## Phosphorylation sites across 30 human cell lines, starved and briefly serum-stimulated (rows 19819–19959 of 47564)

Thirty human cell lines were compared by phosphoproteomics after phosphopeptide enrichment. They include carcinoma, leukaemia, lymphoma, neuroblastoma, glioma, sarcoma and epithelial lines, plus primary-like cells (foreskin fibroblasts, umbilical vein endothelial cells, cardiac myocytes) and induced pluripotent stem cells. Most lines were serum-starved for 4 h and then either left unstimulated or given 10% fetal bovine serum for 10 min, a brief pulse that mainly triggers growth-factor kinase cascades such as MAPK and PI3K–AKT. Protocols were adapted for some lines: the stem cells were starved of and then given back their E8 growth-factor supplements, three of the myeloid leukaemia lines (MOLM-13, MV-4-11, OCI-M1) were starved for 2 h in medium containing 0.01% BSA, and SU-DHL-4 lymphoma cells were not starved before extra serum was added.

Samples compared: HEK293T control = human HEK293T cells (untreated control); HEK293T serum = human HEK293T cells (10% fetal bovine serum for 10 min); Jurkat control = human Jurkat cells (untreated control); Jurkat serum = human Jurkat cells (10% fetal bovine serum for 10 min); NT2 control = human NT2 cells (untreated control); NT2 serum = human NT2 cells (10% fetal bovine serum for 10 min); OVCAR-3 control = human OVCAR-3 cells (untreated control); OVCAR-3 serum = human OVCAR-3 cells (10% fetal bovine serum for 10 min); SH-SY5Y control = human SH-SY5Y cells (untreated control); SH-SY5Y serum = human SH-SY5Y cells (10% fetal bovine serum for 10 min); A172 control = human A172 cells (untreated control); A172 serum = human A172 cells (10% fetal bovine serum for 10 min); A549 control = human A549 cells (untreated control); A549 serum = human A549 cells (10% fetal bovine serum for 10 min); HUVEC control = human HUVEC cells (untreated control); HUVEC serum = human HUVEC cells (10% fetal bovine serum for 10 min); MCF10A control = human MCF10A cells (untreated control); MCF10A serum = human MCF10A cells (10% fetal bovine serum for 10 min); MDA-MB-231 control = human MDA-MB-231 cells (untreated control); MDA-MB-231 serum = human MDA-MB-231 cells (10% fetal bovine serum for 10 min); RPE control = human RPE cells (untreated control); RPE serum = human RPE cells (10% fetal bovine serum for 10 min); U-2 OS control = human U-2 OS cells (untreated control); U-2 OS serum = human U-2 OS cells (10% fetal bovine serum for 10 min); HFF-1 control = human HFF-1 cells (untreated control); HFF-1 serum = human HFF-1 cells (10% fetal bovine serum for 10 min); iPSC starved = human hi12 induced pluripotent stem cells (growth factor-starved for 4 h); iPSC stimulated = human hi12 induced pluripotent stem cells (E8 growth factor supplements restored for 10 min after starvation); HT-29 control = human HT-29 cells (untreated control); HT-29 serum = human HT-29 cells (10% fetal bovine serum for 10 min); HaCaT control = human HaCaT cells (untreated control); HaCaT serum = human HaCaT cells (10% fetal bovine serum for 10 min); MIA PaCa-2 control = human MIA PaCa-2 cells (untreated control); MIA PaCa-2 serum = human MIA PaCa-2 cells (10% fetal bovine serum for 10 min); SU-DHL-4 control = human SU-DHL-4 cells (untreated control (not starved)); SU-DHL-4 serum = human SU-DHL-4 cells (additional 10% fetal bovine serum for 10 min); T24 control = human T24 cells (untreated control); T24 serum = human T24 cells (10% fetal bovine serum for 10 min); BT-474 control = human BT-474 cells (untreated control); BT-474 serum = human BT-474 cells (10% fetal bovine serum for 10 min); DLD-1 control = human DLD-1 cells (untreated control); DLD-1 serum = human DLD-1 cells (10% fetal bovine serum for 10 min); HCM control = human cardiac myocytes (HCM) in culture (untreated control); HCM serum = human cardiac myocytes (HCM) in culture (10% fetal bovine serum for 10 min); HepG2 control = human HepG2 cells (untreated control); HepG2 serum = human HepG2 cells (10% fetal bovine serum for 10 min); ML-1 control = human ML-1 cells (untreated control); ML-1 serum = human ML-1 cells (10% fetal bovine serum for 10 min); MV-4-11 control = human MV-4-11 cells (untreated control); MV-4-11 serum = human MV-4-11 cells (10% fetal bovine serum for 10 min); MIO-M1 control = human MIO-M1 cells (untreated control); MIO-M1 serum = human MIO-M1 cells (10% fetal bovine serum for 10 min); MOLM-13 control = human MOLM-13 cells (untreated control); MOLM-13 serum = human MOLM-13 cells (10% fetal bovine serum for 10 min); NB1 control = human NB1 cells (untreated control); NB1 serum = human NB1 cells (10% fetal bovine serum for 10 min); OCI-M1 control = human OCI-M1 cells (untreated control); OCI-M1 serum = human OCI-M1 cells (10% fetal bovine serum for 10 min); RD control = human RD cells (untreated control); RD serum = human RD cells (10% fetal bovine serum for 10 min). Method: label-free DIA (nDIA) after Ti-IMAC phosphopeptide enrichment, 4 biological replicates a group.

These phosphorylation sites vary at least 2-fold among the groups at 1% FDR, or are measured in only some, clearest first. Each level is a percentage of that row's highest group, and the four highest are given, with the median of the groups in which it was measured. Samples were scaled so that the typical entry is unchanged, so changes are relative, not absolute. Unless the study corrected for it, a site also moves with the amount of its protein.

SRSF1 S126 [Q07955]: HEK293T control (100), HEK293T serum (78), SH-SY5Y control (78), SH-SY5Y serum (75), median of 56 (14); MAPKAP1 S270 [Q9BPZ7]: A549 control (100), A549 serum (99), ML-1 serum (61), MCF10A control (46), median of 52 (23); PABIR1 S62 [Q96E09]: ML-1 serum (100), SU-DHL-4 control (85), SU-DHL-4 serum (83), HFF-1 serum (80), median of 60 (31); GLI3 S664 [P10071]: MCF10A control (100), HFF-1 control (87), RD control (82), RD serum (74), median of 38 (22); ZNF644 S375 [Q9H582]: SH-SY5Y control (100), SU-DHL-4 control (94), SH-SY5Y serum (87), SU-DHL-4 serum (72), median of 34 (29); RIF1 S2393 [Q5UIP0]: MIA PaCa-2 control (100), MIA PaCa-2 serum (94), SU-DHL-4 serum (67), Jurkat control (64), median of 22 (16); OFD1 S663 [O75665]: iPSC starved (100), iPSC stimulated (88), OVCAR-3 control (86), HEK293T control (80), median of 54 (36); SAMD14 S130 [Q8IZD0]: HFF-1 control (100), HFF-1 serum (28), HUVEC control (25), HT-29 control (14), median of 18 (3); EVA1A T106 [Q9H8M9]: ML-1 control (100), ML-1 serum (80), HepG2 control (55), MIO-M1 serum (44), median of 20 (15); RPRD2 S864 [Q5VT52]: OVCAR-3 control (100), OVCAR-3 serum (99), BT-474 serum (95), HEK293T control (88), median of 32 (52); HSPA8 T140 [P11142]: RD control (100), RD serum (80), SH-SY5Y control (62), SH-SY5Y serum (50), median of 54 (13); SLC20A1 S265 [Q8WUM9]: OCI-M1 control (100), RD control (84), U-2 OS control (82), A172 control (81), median of 44 (25); TNFRSF10D S369 [Q9UBN6]: HUVEC control (100), HUVEC serum (68), MIA PaCa-2 control (50), HCM control (43), median of 10 (34); IRAK4 S346 [Q9NWZ3]: HFF-1 control (100), HFF-1 serum (96), MIO-M1 serum (33), HUVEC control (23), median of 8 (20); RPL4 S365 [P36578]: OCI-M1 control (100), OCI-M1 serum (87), MOLM-13 control (81), MOLM-13 serum (80), median of 60 (19); ZNF8 S187 [P17098]: MV-4-11 serum (100), MV-4-11 control (91), iPSC stimulated (34), iPSC starved (29), median of 46 (6); ACTN4 T445 [O43707]: A172 control (100), RPE control (82), A172 serum (79), RPE serum (73), median of 24 (26); SLC2A11 S487 [Q9BYW1]: RPE control (100), HFF-1 control (44), RPE serum (17), ML-1 control (10), median of 16 (4); ATP6V1H S367 [Q9UI12]: OCI-M1 serum (100), OCI-M1 control (86), MOLM-13 control (54), MOLM-13 serum (52), median of 18 (6).
FGD3 S547 [Q5JSP0]: MV-4-11 serum (100), MOLM-13 control (88), MV-4-11 control (78), MOLM-13 serum (62), median of 10 (32); PER2 S977 [O15055]: MOLM-13 serum (100), MCF10A control (98), MOLM-13 control (94), DLD-1 serum (92), median of 60 (25); PRRC2C S1242 [Q9Y520]: NT2 serum (100), MV-4-11 serum (85), MV-4-11 control (79), NT2 control (74), median of 58 (33); PCDHGC3 S791 [Q9UN70]: MIO-M1 control (100), ML-1 control (97), MIO-M1 serum (70), ML-1 serum (49), median of 20 (5); FLII S856 [Q13045]: MIA PaCa-2 control (100), MDA-MB-231 control (99), HaCaT control (92), HaCaT serum (88), median of 60 (43); FLNC T2412 [Q14315]: MIO-M1 serum (100), MIO-M1 control (33), RD control (14), HFF-1 serum (11), median of 20 (5); STRADA S2 [Q7RTN6]: HCM control (100), HFF-1 serum (85), MIO-M1 serum (81), HEK293T serum (76), median of 30 (30); AKTIP S30 [Q9H8T0]: BT-474 control (100), DLD-1 control (100), MIO-M1 control (96), HEK293T control (77), median of 44 (35); GATAD2B S213 [Q8WXI9]: NB1 serum (100), NB1 control (100), OCI-M1 control (71), SH-SY5Y serum (69), median of 58 (22); EPN3 S358 [Q9H201]: BT-474 serum (100), BT-474 control (92), MCF10A control (7), MCF10A serum (5), median of 10 (2); KIF2C S106 [Q99661]: U-2 OS serum (100), NT2 control (90), U-2 OS control (88), T24 control (75), median of 50 (18); TBC1D16 S147 [Q8TBP0]: HCM serum (100), A172 serum (86), MIA PaCa-2 serum (53), RD serum (44), median of 32 (11); KANK2 S568 [Q63ZY3]: HFF-1 serum (100), HCM serum (54), RPE serum (34), A172 serum (25), median of 26 (6); SUMO2 S28 [P61956]: MOLM-13 serum (100), MOLM-13 control (80), OCI-M1 serum (43), ML-1 serum (40), median of 60 (17); LARP7 S411 [Q4G0J3]: A549 control (100), A549 serum (91), MV-4-11 control (80), MV-4-11 serum (73), median of 42 (38); PAK6 S308 [Q9NQU5]: HaCaT control (100), HaCaT serum (92), MCF10A control (65), MCF10A serum (50), median of 8 (32); PLPPR3 S353 [Q6T4P5]: MOLM-13 control (100), MOLM-13 serum (87), MIA PaCa-2 serum (15), MV-4-11 control (14), median of 16 (5); DENR S73 [O43583]: MDA-MB-231 serum (100), HaCaT control (91), HaCaT serum (87), MDA-MB-231 control (78), median of 60 (23); AKAP12 T242 [Q02952]: HCM control (100), HCM serum (71), OVCAR-3 control (10), OVCAR-3 serum (9), median of 20 (4).
EPS8L3 S420 [Q8TE67]: DLD-1 serum (100), HepG2 serum (89), HT-29 serum (66), HT-29 control (36), median of 8 (20); STAT1 S740 [P42224]: HFF-1 control (100), HCM control (66), HFF-1 serum (45), ML-1 control (45), median of 22 (12); CUL4B T85 [Q13620]: HUVEC control (100), HUVEC serum (84), HEK293T serum (58), HFF-1 control (58), median of 60 (25); SCAF11 S802 [Q99590]: Jurkat serum (100), NT2 control (95), Jurkat control (94), SU-DHL-4 serum (89), median of 60 (42); KMT2C S3758 [Q8NEZ4]: SU-DHL-4 control (100), SU-DHL-4 serum (97), HT-29 control (72), HT-29 serum (70), median of 60 (22); FBXO6 S284 [Q9NRD1]: MIA PaCa-2 serum (100), MIA PaCa-2 control (93), OVCAR-3 serum (62), OVCAR-3 control (61), median of 30 (11); ANKRD17 T735 [O75179]: OCI-M1 control (100), OCI-M1 serum (91), MOLM-13 control (85), iPSC stimulated (74), median of 24 (37); PIKFYVE T22 [Q9Y2I7]: RPE serum (100), T24 serum (87), OVCAR-3 serum (76), MCF10A serum (69), median of 26 (20); NACA S506 [E9PAV3]: RD serum (100), RD control (97), NB1 serum (9), NB1 control (8), median of 10 (<1); GPI T109 [P06744]: HT-29 serum (100), HT-29 control (92), MIA PaCa-2 serum (76), A549 control (61), median of 60 (23); ARHGAP17 S625 [Q68EM7]: HUVEC control (100), HUVEC serum (99), HFF-1 control (95), T24 control (92), median of 60 (25); FANCM S1322 [Q8IYD8]: MV-4-11 serum (100), MV-4-11 control (87), A549 serum (61), MOLM-13 control (52), median of 24 (14); ESF1 S198 [Q9H501]: HepG2 serum (100), HepG2 control (94), MOLM-13 control (59), MOLM-13 serum (55), median of 60 (26); RING1 S229 [Q06587]: U-2 OS serum (100), U-2 OS control (95), MV-4-11 control (78), MV-4-11 serum (77), median of 60 (41); JOSD1 S15 [Q15040]: DLD-1 control (100), SU-DHL-4 serum (99), SU-DHL-4 control (97), DLD-1 serum (92), median of 60 (38); IWS1 S621 [Q96ST2]: OCI-M1 control (100), OCI-M1 serum (80), Jurkat serum (48), MOLM-13 serum (41), median of 34 (13); LRFN4 S610 [Q6PJG9]: MCF10A control (100), NB1 serum (80), MCF10A serum (77), NB1 control (61), median of 34 (14); LIMD1 S384 [Q9UGP4]: HCM control (100), RPE control (59), HCM serum (59), RPE serum (59), median of 58 (32); CXorf38 T314 [Q8TB03]: SU-DHL-4 control (100), SU-DHL-4 serum (84), HEK293T control (62), T24 control (57), median of 60 (23).
ENTREP3 S464 [P81408]: NB1 serum (100), NB1 control (67), OCI-M1 serum (42), OCI-M1 control (36), median of 22 (18); NAV3 S1186 [Q8IVL0]: MV-4-11 control (100), RD control (79), MV-4-11 serum (75), A172 control (73), median of 20 (9); ARID1B S1642 [Q8NFD5]: NB1 serum (100), HCM control (98), NB1 control (95), HFF-1 serum (90), median of 58 (31); LZIC S182 [Q8WZA0]: HCM control (100), HCM serum (36), HT-29 control (16), MIO-M1 serum (15), median of 32 (5); PHLDB2 S157 [Q86SQ0]: RD control (100), RD serum (96), HFF-1 control (75), A172 control (69), median of 46 (27); PLXNA4 S1633 [Q9HCM2]: NB1 serum (100), MCF10A serum (86), SH-SY5Y serum (32), MIO-M1 serum (28), median of 18 (20); RFWD3 S425 [Q6PCD5]: Jurkat control (100), Jurkat serum (86), OCI-M1 control (68), OCI-M1 serum (60), median of 38 (18); MAFG S124 [O15525]: OCI-M1 control (100), OCI-M1 serum (91), MOLM-13 serum (75), MOLM-13 control (69), median of 40 (20); EZHIP S387 [Q86X51]: U-2 OS control (100), U-2 OS serum (78), NT2 serum (<1), NT2 control (<1); FMN2 S113 [Q9NZ56]: HFF-1 serum (100), RPE serum (34), A172 serum (12), HFF-1 control (10), median of 10 (6); BIRC6 S2955 [Q9NR09]: A549 control (100), A549 serum (74), OVCAR-3 control (62), MIA PaCa-2 control (61), median of 42 (21); CENPK S194 [Q9BS16]: U-2 OS control (100), U-2 OS serum (67), MIA PaCa-2 control (56), A549 serum (50), median of 44 (18); GPKOW T216 [Q92917]: MIA PaCa-2 serum (100), HEK293T serum (89), HEK293T control (85), MIA PaCa-2 control (82), median of 58 (44); SMU1 S2 [Q2TAY7]: HT-29 serum (100), HT-29 control (92), HEK293T serum (36), HepG2 control (33), median of 22 (14); EPB41L5 S521 [Q9HCM4]: ML-1 serum (100), T24 serum (51), U-2 OS control (18), BT-474 serum (12), median of 26 (4); AHNAK2 S5199 [Q8IVF2]: MIO-M1 control (100), MIO-M1 serum (99), HUVEC control (51), HUVEC serum (48), median of 28 (20); DCP1A S180 [Q9NPI6]: HepG2 serum (100), Jurkat control (94), HepG2 control (92), DLD-1 serum (92), median of 54 (43); RHBDF2 S177 [Q6PJF5]: HUVEC serum (100), HUVEC control (85), ML-1 serum (78), MCF10A serum (76), median of 56 (27); SPTBN4 T2282 [Q9H254]: NB1 control (100), NB1 serum (52), U-2 OS control (<1), A172 control (<1), median of 8 (<1).
GTF3C1 S1632 [Q12789]: iPSC starved (100), T24 control (80), iPSC stimulated (78), NT2 control (74), median of 50 (34); SMARCC2 S347 [Q8TAQ2]: SU-DHL-4 serum (100), SU-DHL-4 control (68), HUVEC serum (66), U-2 OS serum (65), median of 60 (38); LEMD3 S13 [Q9Y2U8]: Jurkat serum (100), SU-DHL-4 serum (92), Jurkat control (90), SU-DHL-4 control (77), median of 60 (33); AKAP12 T1484 [Q02952]: T24 control (100), OVCAR-3 control (96), OVCAR-3 serum (82), HCM control (68), median of 14 (43); CNKSR2 S390 [Q8WXI2]: A549 control (100), A549 serum (91), NB1 control (45), iPSC stimulated (45), median of 24 (13); GKAP1 S27 [Q5VSY0]: A172 control (100), A549 control (93), A172 serum (90), U-2 OS control (79), median of 38 (35); VAV2 S392 [P52735]: BT-474 serum (100), BT-474 control (98), SH-SY5Y control (27), HepG2 control (27), median of 24 (18); TAF9B S153 [Q9HBM6]: HEK293T control (100), HEK293T serum (93), SH-SY5Y control (92), SH-SY5Y serum (88), median of 24 (39); EAF2 S207 [Q96CJ1]: MV-4-11 serum (100), MV-4-11 control (86), MOLM-13 control (40), MOLM-13 serum (38), median of 10 (24); RBBP5 T252 [Q15291]: OCI-M1 serum (100), HEK293T serum (73), OCI-M1 control (65), DLD-1 serum (64), median of 34 (20); ALS2 S1335 [Q96Q42]: RD control (100), RD serum (95), HUVEC control (93), ML-1 serum (61), median of 58 (35); ASPM T563 [Q8IZT6]: BT-474 serum (100), BT-474 control (79), OCI-M1 control (69), T24 control (69), median of 28 (33); SEC16A S957 [O15027]: BT-474 serum (100), BT-474 control (85), OVCAR-3 control (37), NB1 serum (37), median of 22 (15); DAB2IP S702 [Q5VWQ8]: HaCaT serum (100), MCF10A control (92), MCF10A serum (88), HaCaT control (78), median of 48 (28); METAP2 S74 [P50579]: HaCaT control (100), HaCaT serum (60), HEK293T control (55), NT2 control (51), median of 32 (18); MKI67 T1233 [P46013]: HaCaT control (100), HaCaT serum (98), MIA PaCa-2 serum (84), MIA PaCa-2 control (76), median of 48 (31); SCRIB S1309 [Q14160]: HT-29 control (100), HT-29 serum (95), MCF10A control (81), HFF-1 control (73), median of 60 (20); SYMPK S494 [Q92797]: MIA PaCa-2 serum (100), MCF10A serum (75), SU-DHL-4 control (73), HT-29 serum (59), median of 60 (21); KIF26B S1016 [Q2KJY2]: NB1 serum (100), NB1 control (99), SH-SY5Y control (82), SH-SY5Y serum (78), median of 14 (6).
NCOR2 S1595 [Q9Y618]: RPE control (100), ML-1 control (87), ML-1 serum (76), RPE serum (71), median of 60 (32); AFF1 S199 [P51825]: iPSC stimulated (100), MV-4-11 serum (99), iPSC starved (99), MOLM-13 serum (94), median of 58 (33); ARHGAP17 S706 [Q68EM7]: A172 control (100), Jurkat control (87), MV-4-11 control (79), HepG2 control (60), median of 24 (21); NUDC S260 [Q9Y266]: NT2 control (100), NT2 serum (88), OCI-M1 serum (79), OCI-M1 control (72), median of 58 (28); TNRC18 S1069 [O15417]: NB1 control (100), NB1 serum (65), MIO-M1 control (65), DLD-1 control (63), median of 38 (15); MAP3K21 S514 [Q5TCX8]: A549 serum (100), MCF10A control (84), A549 control (80), MCF10A serum (75), median of 22 (36); IRS4 S427 [O14654]: HEK293T serum (100), HEK293T control (90), iPSC stimulated (1), iPSC starved (<1), median of 6 (<1); LMO7 S873 [Q8WWI1]: HFF-1 serum (100), MIO-M1 control (74), A172 serum (59), MIO-M1 serum (57), median of 32 (20); ADD1 S358 [P35611]: HFF-1 control (100), HCM serum (83), HFF-1 serum (80), HCM control (76), median of 60 (29); LRBA S1767 [P50851]: BT-474 control (100), BT-474 serum (94), HT-29 serum (70), HT-29 control (68), median of 56 (16); FLNC S2598 [Q14315]: iPSC starved (100), MIO-M1 control (96), NT2 control (96), iPSC stimulated (93), median of 30 (46); NECTIN3 S465 [Q9NQS3]: OVCAR-3 serum (100), RPE serum (45), RPE control (35), OVCAR-3 control (17), median of 14 (6); LAMTOR1 S63 [Q6IAA8]: U-2 OS serum (100), U-2 OS control (46), OVCAR-3 serum (30), iPSC stimulated (21), median of 12 (7); PEAK1 S281 [Q9H792]: HFF-1 control (100), HFF-1 serum (57), MIO-M1 control (44), HCM control (36), median of 28 (18); ARHGEF19 S336 [Q8IW93]: iPSC stimulated (100), iPSC starved (93), OVCAR-3 serum (54), OVCAR-3 control (50), median of 12 (39); ZNF574 S728 [Q6ZN55]: OCI-M1 control (100), BT-474 control (72), iPSC starved (65), OCI-M1 serum (59), median of 42 (15); YTHDF2 S2 [Q9Y5A9]: Jurkat control (100), Jurkat serum (69), NT2 control (48), iPSC stimulated (42), median of 60 (17); MUS81 S95 [Q96NY9]: A549 control (100), SH-SY5Y serum (90), BT-474 serum (88), A549 serum (88), median of 60 (45); PIGW S416 [Q7Z7B1]: MDA-MB-231 serum (100), MIA PaCa-2 control (100), MIA PaCa-2 serum (97), HepG2 control (86), median of 34 (20).
PHACTR3 S156 [Q96KR7]: MOLM-13 serum (100), MOLM-13 control (82), NB1 serum (62), NB1 control (44), median of 12 (29); SRRM2 S1028 [Q9UQ35]: MV-4-11 serum (100), MV-4-11 control (96), SU-DHL-4 control (69), SU-DHL-4 serum (63), median of 38 (15); RBSN S232 [Q9H1K0]: NB1 control (100), NB1 serum (79), HFF-1 control (48), HEK293T control (46), median of 38 (19); POPDC3 S276 [Q9HBV1]: RD control (100), RD serum (95), NB1 control (18), NB1 serum (11), median of 12 (5); RNF43 S593 [Q68DV7]: BT-474 serum (100), BT-474 control (94), DLD-1 control (58), HT-29 control (57), median of 14 (21); CRY1 S568 [Q16526]: T24 serum (100), MCF10A control (51), MIA PaCa-2 control (51), MCF10A serum (40), median of 44 (11); XRCC4 S320 [Q13426]: SU-DHL-4 control (100), SU-DHL-4 serum (99), MOLM-13 serum (91), MOLM-13 control (85), median of 48 (14); SIPA1 S1036 [Q96FS4]: U-2 OS serum (100), U-2 OS control (66), MDA-MB-231 control (59), SU-DHL-4 control (56), median of 28 (8); LIN54 S667 [Q6MZP7]: HCM serum (100), HCM control (94), BT-474 control (37), HT-29 control (33), median of 14 (19); RC3H2 T805 [Q9HBD1]: RPE control (100), A172 control (75), HUVEC control (71), RD control (71), median of 52 (25); PABPC1 S96 [P11940]: MOLM-13 serum (100), MOLM-13 control (91), iPSC starved (89), SU-DHL-4 control (89), median of 58 (23); IFIT3 S374 [O14879]: HT-29 control (100), HT-29 serum (77), HCM serum (64), ML-1 serum (37), median of 16 (10); BCORL1 S1753 [Q5H9F3]: OCI-M1 control (100), OCI-M1 serum (96), A549 serum (19), HEK293T serum (19), median of 26 (6); TEAD4 S205 [Q15561]: iPSC stimulated (100), iPSC starved (91), HepG2 serum (79), U-2 OS serum (73), median of 54 (23); WDR41 S19 [Q9HAD4]: A172 control (100), HaCaT control (82), A172 serum (56), HEK293T serum (46), median of 38 (19); PRRC2B S853 [Q5JSZ5]: NB1 control (100), NT2 serum (93), RD serum (85), RD control (84), median of 60 (30); ARHGEF5 Y1097 [Q12774]: BT-474 control (100), BT-474 serum (68), MCF10A control (6), OVCAR-3 control (6), median of 8 (5); MRPL14 S49 [Q6P1L8]: SH-SY5Y control (100), SH-SY5Y serum (92), iPSC stimulated (55), iPSC starved (50), median of 42 (14); PRRC2B Y2157 [Q5JSZ5]: BT-474 serum (100), NT2 control (50), NB1 control (50), SH-SY5Y serum (49), median of 54 (11).
TNKS1BP1 S301 [Q9C0C2]: MCF10A serum (100), HUVEC serum (75), U-2 OS serum (49), MCF10A control (45), median of 40 (10); PLXNA3 S1596 [P51805]: HFF-1 serum (100), MIO-M1 serum (60), HFF-1 control (54), ML-1 serum (34), median of 14 (13); ANLN T194 [Q9NQW6]: T24 control (100), T24 serum (84), HaCaT control (75), A172 control (74), median of 38 (28); SRCAP T2425 [Q6ZRS2]: SU-DHL-4 control (100), SU-DHL-4 serum (99), HT-29 serum (77), HT-29 control (72), median of 42 (25); PPP1R12B T808 [O60237]: HFF-1 serum (100), RPE serum (45), A549 serum (43), NT2 serum (38), median of 44 (13); DENND1A T707 [Q8TEH3]: HFF-1 control (100), HepG2 control (90), BT-474 control (88), HepG2 serum (87), median of 60 (26); CAND1 S558 [Q86VP6]: HUVEC control (100), HT-29 serum (91), MCF10A control (88), HFF-1 control (86), median of 60 (35); ZIM2 S25 [Q9NZV7]: HepG2 serum (100), HepG2 control (94), U-2 OS control (2), U-2 OS serum (<1).